## Heart proteome of young wild-type, Oma1 knockout, cardiac Cox10 knockout and Oma1/Cox10 double knockout mice

Cox10 is a heme a farnesyltransferase needed to assemble cytochrome c oxidase (respiratory complex IV), and deleting it only in heart muscle causes a mitochondrial cardiomyopathy. Oma1 is a stress-activated protease of the inner mitochondrial membrane that cleaves Opa1 and Dele1, relaying mitochondrial stress to the integrated stress response through Atf4. Hearts from young mice were compared across wild-type, Oma1 knockout, cardiac Cox10 knockout and combined knockout genotypes.

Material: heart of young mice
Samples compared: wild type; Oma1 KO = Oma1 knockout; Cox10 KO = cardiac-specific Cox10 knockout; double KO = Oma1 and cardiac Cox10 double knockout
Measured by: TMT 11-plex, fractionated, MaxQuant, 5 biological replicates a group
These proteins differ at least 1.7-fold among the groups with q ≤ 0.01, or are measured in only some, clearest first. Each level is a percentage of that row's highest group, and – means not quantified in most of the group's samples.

Cox7c [wild type = 100, Oma1 KO = 77, Cox10 KO = 6, double KO = 7]
Cox6b1 [wild type = 100, Oma1 KO = 83, Cox10 KO = 10, double KO = 14]
Cox6c [wild type = 100, Oma1 KO = 35, Cox10 KO = 4, double KO = 8]
Cox7a1 [wild type = 100, Oma1 KO = 67, Cox10 KO = 11, double KO = 11]
Cox5a [wild type = 100, Oma1 KO = 59, Cox10 KO = 13, double KO = 12]
Cox4i1 [wild type = 100, Oma1 KO = 72, Cox10 KO = 14, double KO = 17]
Mthfd2 [wild type = 16, Oma1 KO = 13, Cox10 KO = 100, double KO = 61]
Cox5b [wild type = 100, Oma1 KO = 72, Cox10 KO = 18, double KO = 24]
Mtco2 [wild type = 100, Oma1 KO = 93, Cox10 KO = 20, double KO = 16]
Ndufa4 [wild type = 100, Oma1 KO = 73, Cox10 KO = 26, double KO = 19]
Xirp2 [wild type = 22, Oma1 KO = 30, Cox10 KO = 100, double KO = 99]
Cox7a2 [wild type = 100, Oma1 KO = 72, Cox10 KO = 24, double KO = 28]
Fhl2 [wild type = 100, Oma1 KO = 76, Cox10 KO = 16, double KO = 24]
Asns [wild type = 23, Oma1 KO = 20, Cox10 KO = 100, double KO = 70]
Ugp2 [wild type = 24, Oma1 KO = 30, Cox10 KO = 100, double KO = 86]
Tppp [wild type = 100, Oma1 KO = 71, Cox10 KO = 22, double KO = 21]
Phgdh [wild type = 27, Oma1 KO = 23, Cox10 KO = 100, double KO = 54]
Gsta1/Gsta2 [wild type = 16, Oma1 KO = 21, Cox10 KO = 37, double KO = 100]
Coq9 [wild type = 100, Oma1 KO = 91, Cox10 KO = 52, double KO = 30]
Nrap [wild type = 29, Oma1 KO = 42, Cox10 KO = 99, double KO = 100]
Shmt1 [wild type = 28, Oma1 KO = 43, Cox10 KO = 100, double KO = 63]
Gstm7 [wild type = 100, Oma1 KO = 71, Cox10 KO = 30, double KO = 26]
Aldh18a1 [wild type = 28, Oma1 KO = 29, Cox10 KO = 100, double KO = 59]
Sars1 [wild type = 35, Oma1 KO = 41, Cox10 KO = 100, double KO = 81]
Gstk1 [wild type = 98, Oma1 KO = 100, Cox10 KO = 36, double KO = 30]
Gja1 [wild type = 100, Oma1 KO = 89, Cox10 KO = 37, double KO = 41]
Rtn4 [wild type = 34, Oma1 KO = 35, Cox10 KO = 68, double KO = 100]
Acsf2 [wild type = 27, Oma1 KO = 33, Cox10 KO = 100, double KO = 63]
Map1a [wild type = 24, Oma1 KO = 31, Cox10 KO = 55, double KO = 100]
Glul [wild type = 32, Oma1 KO = 39, Cox10 KO = 84, double KO = 100]
Etfrf1 [wild type = 100, Oma1 KO = 85, Cox10 KO = 33, double KO = 40]
Hnmt [wild type = 98, Oma1 KO = 100, Cox10 KO = 35, double KO = 33]
Macrod1 [wild type = 89, Oma1 KO = 100, Cox10 KO = 50, double KO = 34]
Ivd [wild type = 100, Oma1 KO = 98, Cox10 KO = 36, double KO = 39]
Ankrd1 [wild type = 33, Oma1 KO = 34, Cox10 KO = 91, double KO = 100]
Cox6a2 [wild type = 100, Oma1 KO = 98, Cox10 KO = 44, double KO = 30]
Ndufs6 [wild type = 97, Oma1 KO = 100, Cox10 KO = 66, double KO = 34]
Bdh1 [wild type = 18, Oma1 KO = 32, Cox10 KO = 100, double KO = 63]
Enah [wild type = 41, Oma1 KO = 33, Cox10 KO = 89, double KO = 100]
Nqo1 [wild type = 25, Oma1 KO = 43, Cox10 KO = 62, double KO = 100]
Ctps1 [wild type = 40, Oma1 KO = 39, Cox10 KO = 88, double KO = 100]
Shmt2 [wild type = 32, Oma1 KO = 37, Cox10 KO = 100, double KO = 61]
Mcee [wild type = 100, Oma1 KO = 77, Cox10 KO = 38, double KO = 34]
Trim54 [wild type = 41, Oma1 KO = 44, Cox10 KO = 72, double KO = 100]
Fbln2 [wild type = 38, Oma1 KO = 29, Cox10 KO = 63, double KO = 100]
Smyd2 [wild type = 37, Oma1 KO = 43, Cox10 KO = 86, double KO = 100]
Selenbp1/Selenbp2 [wild type = 100, Oma1 KO = 96, Cox10 KO = 44, double KO = 41]
Aamdc [wild type = 100, Oma1 KO = 88, Cox10 KO = 47, double KO = 40]
Lonp2 [wild type = 34, Oma1 KO = 40, Cox10 KO = 56, double KO = 100]
Nars1 [wild type = 40, Oma1 KO = 45, Cox10 KO = 100, double KO = 81]
Por [wild type = 39, Oma1 KO = 44, Cox10 KO = 100, double KO = 97]
Psat1 [wild type = 33, Oma1 KO = 50, Cox10 KO = 100, double KO = 93]
Optn [wild type = 37, Oma1 KO = 44, Cox10 KO = 100, double KO = 83]
Cyb5r1 [wild type = 32, Oma1 KO = 36, Cox10 KO = 100, double KO = 53]
Gars1 [wild type = 43, Oma1 KO = 48, Cox10 KO = 100, double KO = 82]
Txnrd1 [wild type = 38, Oma1 KO = 51, Cox10 KO = 75, double KO = 100]
Flnc [wild type = 41, Oma1 KO = 51, Cox10 KO = 89, double KO = 100]
Fhl1 [wild type = 29, Oma1 KO = 31, Cox10 KO = 74, double KO = 100]
Klkb1 [wild type = 95, Oma1 KO = 100, Cox10 KO = 53, double KO = 35]
Pzp [wild type = 99, Oma1 KO = 100, Cox10 KO = 44, double KO = 36]
1110002E22Rik [wild type = 40, Oma1 KO = 41, Cox10 KO = 90, double KO = 100]
Ndufv3 [wild type = 100, Oma1 KO = 81, Cox10 KO = 52, double KO = 30]
Crip2 [wild type = 98, Oma1 KO = 100, Cox10 KO = 57, double KO = 48]
Ckm [wild type = 100, Oma1 KO = 97, Cox10 KO = 55, double KO = 48]
Txn2 [wild type = 100, Oma1 KO = 91, Cox10 KO = 85, double KO = 39]
Fmr1 [wild type = 53, Oma1 KO = 44, Cox10 KO = 80, double KO = 100]
Mb [wild type = 99, Oma1 KO = 100, Cox10 KO = 60, double KO = 43]
Art3 [wild type = 100, Oma1 KO = 85, Cox10 KO = 36, double KO = 42]
Aars1 [wild type = 46, Oma1 KO = 49, Cox10 KO = 100, double KO = 95]
Myh4 [wild type = 100, Oma1 KO = 96, Cox10 KO = 54, double KO = 45]
Maob [wild type = 86, Oma1 KO = 100, Cox10 KO = 33, double KO = 48]
Cars1 [wild type = 49, Oma1 KO = 50, Cox10 KO = 100, double KO = 93]
Lars1 [wild type = 49, Oma1 KO = 54, Cox10 KO = 100, double KO = 92]
Yars1 [wild type = 48, Oma1 KO = 51, Cox10 KO = 100, double KO = 71]
Ephx1 [wild type = 35, Oma1 KO = 45, Cox10 KO = 73, double KO = 100]
Cmbl [wild type = 100, Oma1 KO = 90, Cox10 KO = 54, double KO = 42]
Mttp [wild type = 34, Oma1 KO = 44, Cox10 KO = 100, double KO = 77]
Ace [wild type = 38, Oma1 KO = 35, Cox10 KO = 100, double KO = 97]
Pgam5 [wild type = 48, Oma1 KO = 42, Cox10 KO = 100, double KO = 84]
Coq7 [wild type = 89, Oma1 KO = 100, Cox10 KO = 49, double KO = 49]
Atp5pf [wild type = 100, Oma1 KO = 71, Cox10 KO = 66, double KO = 32]
Isoc1 [wild type = 100, Oma1 KO = 92, Cox10 KO = 52, double KO = 64]
Sqor [wild type = 99, Oma1 KO = 100, Cox10 KO = 47, double KO = 52]
Atxn10 [wild type = 47, Oma1 KO = 53, Cox10 KO = 87, double KO = 100]
Mark3 [wild type = 100, Oma1 KO = 77, Cox10 KO = 58, double KO = 37]
Ttr [wild type = 100, Oma1 KO = 70, Cox10 KO = 59, double KO = 29]
Ndufa7 [wild type = 100, Oma1 KO = 96, Cox10 KO = 70, double KO = 45]
Endog [wild type = 100, Oma1 KO = 97, Cox10 KO = 50, double KO = 53]
Eno3 [wild type = 98, Oma1 KO = 100, Cox10 KO = 61, double KO = 51]
Ubxn4 [wild type = 52, Oma1 KO = 61, Cox10 KO = 100, double KO = 85]
Xirp1 [wild type = 55, Oma1 KO = 53, Cox10 KO = 82, double KO = 100]
Coro6 [wild type = 51, Oma1 KO = 54, Cox10 KO = 82, double KO = 100]
Aldh6a1 [wild type = 100, Oma1 KO = 94, Cox10 KO = 61, double KO = 45]
Igfbp7 [wild type = 39, Oma1 KO = 38, Cox10 KO = 97, double KO = 100]
Dbi [wild type = 100, Oma1 KO = 78, Cox10 KO = 53, double KO = 42]
Ndufa6 [wild type = 92, Oma1 KO = 100, Cox10 KO = 82, double KO = 51]
Agpat2 [wild type = 50, Oma1 KO = 59, Cox10 KO = 98, double KO = 100]
Tmod1 [wild type = 98, Oma1 KO = 100, Cox10 KO = 60, double KO = 54]
Dbt [wild type = 97, Oma1 KO = 100, Cox10 KO = 64, double KO = 51]
Dglucy [wild type = 93, Oma1 KO = 100, Cox10 KO = 48, double KO = 53]
Efhd2 [wild type = 38, Oma1 KO = 37, Cox10 KO = 100, double KO = 74]
Pck2 [wild type = 47, Oma1 KO = 46, Cox10 KO = 100, double KO = 77]
Apoe [wild type = 100, Oma1 KO = 76, Cox10 KO = 57, double KO = 44]
Mthfd1l [wild type = 39, Oma1 KO = 41, Cox10 KO = 100, double KO = 81]
Maoa [wild type = 34, Oma1 KO = 42, Cox10 KO = 79, double KO = 100]
Nt5c1a [wild type = 91, Oma1 KO = 100, Cox10 KO = 53, double KO = 46]
Usp28 [wild type = 46, Oma1 KO = 52, Cox10 KO = 84, double KO = 100]
Bckdhb [wild type = 96, Oma1 KO = 100, Cox10 KO = 66, double KO = 50]
Coq6 [wild type = 89, Oma1 KO = 100, Cox10 KO = 62, double KO = 48]
Mapk14 [wild type = 94, Oma1 KO = 100, Cox10 KO = 57, double KO = 51]
Ndufb5 [wild type = 88, Oma1 KO = 100, Cox10 KO = 86, double KO = 53]
Lypla1 [wild type = 100, Oma1 KO = 79, Cox10 KO = 67, double KO = 45]
Synpo2 [wild type = 100, Oma1 KO = 93, Cox10 KO = 50, double KO = 56]
Trak1 [wild type = 100, Oma1 KO = 99, Cox10 KO = 64, double KO = 56]
Rbm3 [wild type = 56, Oma1 KO = 45, Cox10 KO = 73, double KO = 100]
Ctnna3 [wild type = 100, Oma1 KO = 96, Cox10 KO = 54, double KO = 64]
Emilin1 [wild type = 43, Oma1 KO = 43, Cox10 KO = 100, double KO = 97]
Ndufa12 [wild type = 96, Oma1 KO = 100, Cox10 KO = 76, double KO = 51]
Upp1 [wild type = 42, Oma1 KO = 53, Cox10 KO = 74, double KO = 100]
Mlf2 [wild type = 41, Oma1 KO = 49, Cox10 KO = 100, double KO = 79]
Kgd4 [wild type = 100, Oma1 KO = 84, Cox10 KO = 65, double KO = 50]
Ndufs4 [wild type = 86, Oma1 KO = 100, Cox10 KO = 69, double KO = 46]
Aldh2 [wild type = 97, Oma1 KO = 100, Cox10 KO = 62, double KO = 51]
Myl2 [wild type = 100, Oma1 KO = 91, Cox10 KO = 58, double KO = 53]
Ssbp1 [wild type = 94, Oma1 KO = 100, Cox10 KO = 88, double KO = 50]
Glrx5 [wild type = 100, Oma1 KO = 83, Cox10 KO = 92, double KO = 50]
Myl3 [wild type = 100, Oma1 KO = 96, Cox10 KO = 63, double KO = 52]
Akr1b7 [wild type = 79, Oma1 KO = 100, Cox10 KO = 65, double KO = 49]
Afg2a [wild type = 57, Oma1 KO = 49, Cox10 KO = 76, double KO = 100]
Arhgap31 [wild type = 100, Oma1 KO = 94, Cox10 KO = 48, double KO = 52]
Gpt [wild type = 89, Oma1 KO = 100, Cox10 KO = 50, double KO = 56]
Pln [wild type = 100, Oma1 KO = 99, Cox10 KO = 48, double KO = 68]
Gpd1 [wild type = 40, Oma1 KO = 46, Cox10 KO = 100, double KO = 71]
Coa3 [wild type = 50, Oma1 KO = 54, Cox10 KO = 100, double KO = 73]
Cpn2 [wild type = 100, Oma1 KO = 94, Cox10 KO = 64, double KO = 51]
Calm3/Calm2/Calm1/… [wild type = 100, Oma1 KO = 78, Cox10 KO = 79, double KO = 44]
Casq2 [wild type = 97, Oma1 KO = 100, Cox10 KO = 61, double KO = 56]
Stoml2 [wild type = 51, Oma1 KO = 55, Cox10 KO = 100, double KO = 96]
Fn3k [wild type = 82, Oma1 KO = 100, Cox10 KO = 64, double KO = 46]
Slc35f6 [wild type = 56, Oma1 KO = 54, Cox10 KO = 94, double KO = 100]
Pdk2 [wild type = 92, Oma1 KO = 100, Cox10 KO = 67, double KO = 53]
Fam234a [wild type = 99, Oma1 KO = 100, Cox10 KO = 56, double KO = 55]
Fbp2 [wild type = 100, Oma1 KO = 96, Cox10 KO = 47, double KO = 83]
Trdn [wild type = 100, Oma1 KO = 99, Cox10 KO = 51, double KO = 49]
Ppp1r3a [wild type = 100, Oma1 KO = 99, Cox10 KO = 62, double KO = 54]
Rrp12 [wild type = 46, Oma1 KO = 50, Cox10 KO = 88, double KO = 100]
Ppfibp1 [wild type = 53, Oma1 KO = 63, Cox10 KO = 96, double KO = 100]
Ryr2 [wild type = 100, Oma1 KO = 96, Cox10 KO = 60, double KO = 55]
Msrb2 [wild type = 99, Oma1 KO = 100, Cox10 KO = 68, double KO = 55]
Tnc [wild type = 39, Oma1 KO = 40, Cox10 KO = 72, double KO = 100]
Serpina1b [wild type = 79, Oma1 KO = 100, Cox10 KO = 61, double KO = 46]
Cacna2d1 [wild type = 100, Oma1 KO = 100, Cox10 KO = 56, double KO = 58]
Ndufb3 [wild type = 100, Oma1 KO = 98, Cox10 KO = 86, double KO = 57]
Aldh4a1 [wild type = 100, Oma1 KO = 93, Cox10 KO = 57, double KO = 48]
Gbe1 [wild type = 53, Oma1 KO = 61, Cox10 KO = 100, double KO = 100]
Coq5 [wild type = 91, Oma1 KO = 100, Cox10 KO = 58, double KO = 53]
Ppip5k2 [wild type = 100, Oma1 KO = 89, Cox10 KO = 56, double KO = 62]
Apoa4 [wild type = 100, Oma1 KO = 90, Cox10 KO = 65, double KO = 44]
Tm9sf4 [wild type = 52, Oma1 KO = 52, Cox10 KO = 75, double KO = 100]
Oxnad1 [wild type = 84, Oma1 KO = 100, Cox10 KO = 89, double KO = 55]
Mical1 [wild type = 57, Oma1 KO = 49, Cox10 KO = 87, double KO = 100]
Mug1/Mug2 [wild type = 81, Oma1 KO = 100, Cox10 KO = 46, double KO = 39]
Steap3 [wild type = 100, Oma1 KO = 76, Cox10 KO = 55, double KO = 61]
Bnip3 [wild type = 94, Oma1 KO = 100, Cox10 KO = 60, double KO = 49]
Rab3gap2 [wild type = 54, Oma1 KO = 53, Cox10 KO = 92, double KO = 100]
Suox [wild type = 98, Oma1 KO = 100, Cox10 KO = 53, double KO = 53]
Coq8a [wild type = 100, Oma1 KO = 95, Cox10 KO = 63, double KO = 57]
Stbd1 [wild type = 61, Oma1 KO = 50, Cox10 KO = 88, double KO = 100]
Ubiad1 [wild type = 50, Oma1 KO = 52, Cox10 KO = 100, double KO = 82]
Iars1 [wild type = 56, Oma1 KO = 58, Cox10 KO = 100, double KO = 81]
Mix23 [wild type = 98, Oma1 KO = 100, Cox10 KO = 84, double KO = 47]
Tpm1 [wild type = 95, Oma1 KO = 100, Cox10 KO = 58, double KO = 55]
Serpina1a/Serpina1c [wild type = 83, Oma1 KO = 100, Cox10 KO = 63, double KO = 41]
Arfgef2 [wild type = 57, Oma1 KO = 58, Cox10 KO = 76, double KO = 100]
Map2k6 [wild type = 100, Oma1 KO = 92, Cox10 KO = 54, double KO = 55]
Plin3 [wild type = 84, Oma1 KO = 100, Cox10 KO = 54, double KO = 78]
Eif2b5 [wild type = 64, Oma1 KO = 50, Cox10 KO = 83, double KO = 100]
Comt [wild type = 57, Oma1 KO = 55, Cox10 KO = 99, double KO = 100]
Uqcrq [wild type = 99, Oma1 KO = 100, Cox10 KO = 85, double KO = 48]
Gsto1 [wild type = 47, Oma1 KO = 59, Cox10 KO = 100, double KO = 58]
Plcd3 [wild type = 55, Oma1 KO = 50, Cox10 KO = 100, double KO = 89]
Klc2 [wild type = 61, Oma1 KO = 57, Cox10 KO = 96, double KO = 100]
Cat [wild type = 50, Oma1 KO = 57, Cox10 KO = 78, double KO = 100]
Tfam [wild type = 100, Oma1 KO = 97, Cox10 KO = 76, double KO = 51]
Ivns1abp [wild type = 53, Oma1 KO = 62, Cox10 KO = 100, double KO = 85]
Erp29 [wild type = 63, Oma1 KO = 58, Cox10 KO = 100, double KO = 79]
Tufm [wild type = 100, Oma1 KO = 97, Cox10 KO = 83, double KO = 52]
Hhatl [wild type = 94, Oma1 KO = 100, Cox10 KO = 50, double KO = 65]
Rsl1d1 [wild type = 56, Oma1 KO = 52, Cox10 KO = 65, double KO = 100]
Kdelr1/Kdelr2/Kdelr3 [wild type = 55, Oma1 KO = 55, Cox10 KO = 90, double KO = 100]
H1-0 [wild type = 100, Oma1 KO = 97, Cox10 KO = 64, double KO = 50]
Prkar1a [wild type = 52, Oma1 KO = 62, Cox10 KO = 100, double KO = 91]
Tpm3 [wild type = 96, Oma1 KO = 100, Cox10 KO = 72, double KO = 57]
Mccc2 [wild type = 100, Oma1 KO = 100, Cox10 KO = 63, double KO = 54]
Gc [wild type = 100, Oma1 KO = 99, Cox10 KO = 68, double KO = 48]
Akr7a2 [wild type = 100, Oma1 KO = 98, Cox10 KO = 57, double KO = 51]
Uap1l1 [wild type = 53, Oma1 KO = 54, Cox10 KO = 80, double KO = 100]
Pgrmc2 [wild type = 55, Oma1 KO = 57, Cox10 KO = 89, double KO = 100]
Thbs4 [wild type = 45, Oma1 KO = 51, Cox10 KO = 89, double KO = 100]
Isyna1 [wild type = 100, Oma1 KO = 89, Cox10 KO = 54, double KO = 61]
Ndufa5 [wild type = 94, Oma1 KO = 100, Cox10 KO = 68, double KO = 53]
Mrpl12 [wild type = 90, Oma1 KO = 74, Cox10 KO = 100, double KO = 49]
Postn [wild type = 48, Oma1 KO = 40, Cox10 KO = 74, double KO = 100]
Ghitm [wild type = 57, Oma1 KO = 57, Cox10 KO = 100, double KO = 52]
Ltbp4 [wild type = 55, Oma1 KO = 45, Cox10 KO = 93, double KO = 100]
Lonp1 [wild type = 48, Oma1 KO = 56, Cox10 KO = 100, double KO = 60]
C8g [wild type = 100, Oma1 KO = 73, Cox10 KO = 44, double KO = 72]
Pacsin3 [wild type = 56, Oma1 KO = 70, Cox10 KO = 84, double KO = 100]
Pex16 [wild type = 48, Oma1 KO = 53, Cox10 KO = 81, double KO = 100]
Ndufv2 [wild type = 100, Oma1 KO = 95, Cox10 KO = 75, double KO = 56]
Cisd1 [wild type = 91, Oma1 KO = 100, Cox10 KO = 74, double KO = 56]
Hdac6 [wild type = 52, Oma1 KO = 65, Cox10 KO = 91, double KO = 100]
Hprt1 [wild type = 53, Oma1 KO = 57, Cox10 KO = 71, double KO = 100]
mt-Nd2 [wild type = 87, Oma1 KO = 100, Cox10 KO = 80, double KO = 46]
Cul7 [wild type = 64, Oma1 KO = 56, Cox10 KO = 76, double KO = 100]
Strn [wild type = 56, Oma1 KO = 58, Cox10 KO = 89, double KO = 100]
Mien1 [wild type = 93, Oma1 KO = 100, Cox10 KO = 82, double KO = 56]
Niban1 [wild type = 52, Oma1 KO = 51, Cox10 KO = 100, double KO = 83]
Scfd2 [wild type = 47, Oma1 KO = 59, Cox10 KO = 78, double KO = 100]
Cotl1 [wild type = 59, Oma1 KO = 51, Cox10 KO = 64, double KO = 100]
Ndufs8 [wild type = 94, Oma1 KO = 100, Cox10 KO = 78, double KO = 49]
Arhgap1 [wild type = 63, Oma1 KO = 55, Cox10 KO = 83, double KO = 100]
Ighm [wild type = 92, Oma1 KO = 100, Cox10 KO = 57, double KO = 52]
Tecrl [wild type = 94, Oma1 KO = 100, Cox10 KO = 57, double KO = 56]
Acad10 [wild type = 100, Oma1 KO = 98, Cox10 KO = 57, double KO = 57]
Ndufb8 [wild type = 100, Oma1 KO = 100, Cox10 KO = 87, double KO = 54]
Vdac1 [wild type = 87, Oma1 KO = 100, Cox10 KO = 77, double KO = 54]
Uqcc1 [wild type = 57, Oma1 KO = 69, Cox10 KO = 100, double KO = 50]
Stk39 [wild type = 97, Oma1 KO = 100, Cox10 KO = 57, double KO = 76]
Col5a2 [wild type = 100, Oma1 KO = 82, Cox10 KO = 50, double KO = 52]
Adss1 [wild type = 54, Oma1 KO = 64, Cox10 KO = 100, double KO = 98]
Mmut [wild type = 94, Oma1 KO = 100, Cox10 KO = 55, double KO = 56]
Vat1 [wild type = 49, Oma1 KO = 58, Cox10 KO = 100, double KO = 96]
Camk1/Camk1d [wild type = 94, Oma1 KO = 100, Cox10 KO = 57, double KO = 68]
Srpra [wild type = 57, Oma1 KO = 63, Cox10 KO = 85, double KO = 100]
Acads [wild type = 93, Oma1 KO = 100, Cox10 KO = 82, double KO = 54]
Rpl27a [wild type = 51, Oma1 KO = 54, Cox10 KO = 88, double KO = 100]
Fkbp10 [wild type = 45, Oma1 KO = 46, Cox10 KO = 71, double KO = 100]
Afg3l1 [wild type = 53, Oma1 KO = 54, Cox10 KO = 72, double KO = 100]
Sdr39u1 [wild type = 86, Oma1 KO = 100, Cox10 KO = 82, double KO = 56]
Timm13 [wild type = 100, Oma1 KO = 90, Cox10 KO = 95, double KO = 55]
Ctsd [wild type = 57, Oma1 KO = 79, Cox10 KO = 100, double KO = 86]
Gstt1 [wild type = 75, Oma1 KO = 100, Cox10 KO = 50, double KO = 47]
Bola3 [wild type = 80, Oma1 KO = 100, Cox10 KO = 75, double KO = 50]
Rpl3 [wild type = 55, Oma1 KO = 63, Cox10 KO = 100, double KO = 93]
Hmgn2 [wild type = 100, Oma1 KO = 91, Cox10 KO = 54, double KO = 57]
Serpina3k [wild type = 92, Oma1 KO = 100, Cox10 KO = 62, double KO = 47]
Gorasp2 [wild type = 69, Oma1 KO = 49, Cox10 KO = 88, double KO = 100]
C4b [wild type = 90, Oma1 KO = 100, Cox10 KO = 60, double KO = 52]
Smpd2 [wild type = 52, Oma1 KO = 62, Cox10 KO = 93, double KO = 100]
Klhl41 [wild type = 96, Oma1 KO = 100, Cox10 KO = 66, double KO = 52]
Slc29a1 [wild type = 100, Oma1 KO = 90, Cox10 KO = 52, double KO = 72]
Uqcc2 [wild type = 56, Oma1 KO = 60, Cox10 KO = 100, double KO = 72]
Col6a6 [wild type = 100, Oma1 KO = 89, Cox10 KO = 54, double KO = 72]
Cryz [wild type = 84, Oma1 KO = 100, Cox10 KO = 62, double KO = 56]
Kng1 [wild type = 84, Oma1 KO = 100, Cox10 KO = 70, double KO = 53]
Ensa [wild type = 100, Oma1 KO = 91, Cox10 KO = 82, double KO = 57]
Aldh1l2 [wild type = 77, Oma1 KO = 71, Cox10 KO = 100, double KO = 57]
Xdh [wild type = 82, Oma1 KO = 100, Cox10 KO = 63, double KO = 56]
Obsl1 [wild type = 61, Oma1 KO = 57, Cox10 KO = 78, double KO = 100]
Pdxdc1 [wild type = 56, Oma1 KO = 59, Cox10 KO = 100, double KO = 87]
Spta1 [wild type = 100, Oma1 KO = 71, Cox10 KO = 70, double KO = 57]

Cytochrome c oxidase subunits, including Cox7c, Cox6c, Cox4i1 and the mitochondrially encoded Mtco2, fall to a small fraction of wild-type levels wherever Cox10 is deleted, as expected when complex IV cannot assemble. Atf4 targets in serine, one-carbon and amino acid synthesis (Mthfd2, Asns, Phgdh, Shmt1, Aldh18a1) peak in Cox10 knockout hearts and are lower when Oma1 is also removed, consistent with Oma1 driving the stress response. Oma1 loss alone also lowers some COX subunits, most clearly Cox6c, to about a third of wild-type levels.